GC-MS metabolites in young and older red blood cells of wild-type and Prdx2 knockout mice

Male wild-type and Prdx2 knockout mice were injected once with biotin to tag their circulating red blood cells. Tagged (older) cells and untagged cells made after the injection were pulled apart with streptavidin beads at 8, 15 and 20 days and analysed by GC-MS. Prdx2 detoxifies hydrogen peroxide in erythrocytes. Mice sampled at day 8 were bled a day after labelling to stimulate new red cell production.

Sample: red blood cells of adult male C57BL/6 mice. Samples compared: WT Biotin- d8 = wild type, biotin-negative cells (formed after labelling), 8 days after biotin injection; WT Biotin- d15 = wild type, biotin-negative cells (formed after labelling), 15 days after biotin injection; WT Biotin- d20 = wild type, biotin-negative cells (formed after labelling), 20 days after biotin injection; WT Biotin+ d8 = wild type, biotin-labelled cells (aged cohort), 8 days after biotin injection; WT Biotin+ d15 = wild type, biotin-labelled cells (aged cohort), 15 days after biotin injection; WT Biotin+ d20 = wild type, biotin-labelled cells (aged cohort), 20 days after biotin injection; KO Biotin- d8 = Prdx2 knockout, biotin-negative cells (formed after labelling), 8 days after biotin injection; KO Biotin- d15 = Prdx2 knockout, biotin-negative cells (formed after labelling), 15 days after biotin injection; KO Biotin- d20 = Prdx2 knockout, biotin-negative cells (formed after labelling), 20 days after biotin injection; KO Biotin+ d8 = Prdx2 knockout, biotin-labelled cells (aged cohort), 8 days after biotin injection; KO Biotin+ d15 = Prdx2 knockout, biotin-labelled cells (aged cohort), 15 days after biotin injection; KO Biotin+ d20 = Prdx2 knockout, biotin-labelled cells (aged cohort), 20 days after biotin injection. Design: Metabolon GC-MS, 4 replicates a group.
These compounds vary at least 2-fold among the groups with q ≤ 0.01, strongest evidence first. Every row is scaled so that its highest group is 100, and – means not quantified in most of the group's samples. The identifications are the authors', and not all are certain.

Name	WT Biotin- d8	WT Biotin- d15	WT Biotin- d20	WT Biotin+ d8	WT Biotin+ d15	WT Biotin+ d20	KO Biotin- d8	KO Biotin- d15	KO Biotin- d20	KO Biotin+ d8	KO Biotin+ d15	KO Biotin+ d20
Aspartic acid	67	50	44	8	9	7	100	72	88	8	9	6
Glycine	99	52	60	26	29	27	98	72	100	24	27	22
Serine	100	38	37	25	32	26	72	52	58	25	26	23
Lactic acid	91	53	68	57	63	52	96	55	100	52	21	56
Ornithine	100	55	62	26	37	41	87	62	81	41	37	33
myo-Inositol	96	36	42	22	20	21	100	65	61	20	28	20
SM 18:1;O2/18:0	95	78	88	45	48	51	92	100	54	76	74	29
SM with a 16:0 acyl chain	43	58	63	66	91	76	54	90	61	79	100	53
Alanine	96	79	78	49	73	65	100	78	98	59	55	60

Aspartate is about five- to fifteen-fold higher in unlabelled, younger cells than in labelled cells of either genotype. Glycine, serine, ornithine and myo-inositol follow the same trend more weakly. Sphingomyelin with a 16:0 chain instead tends to be higher in labelled cells.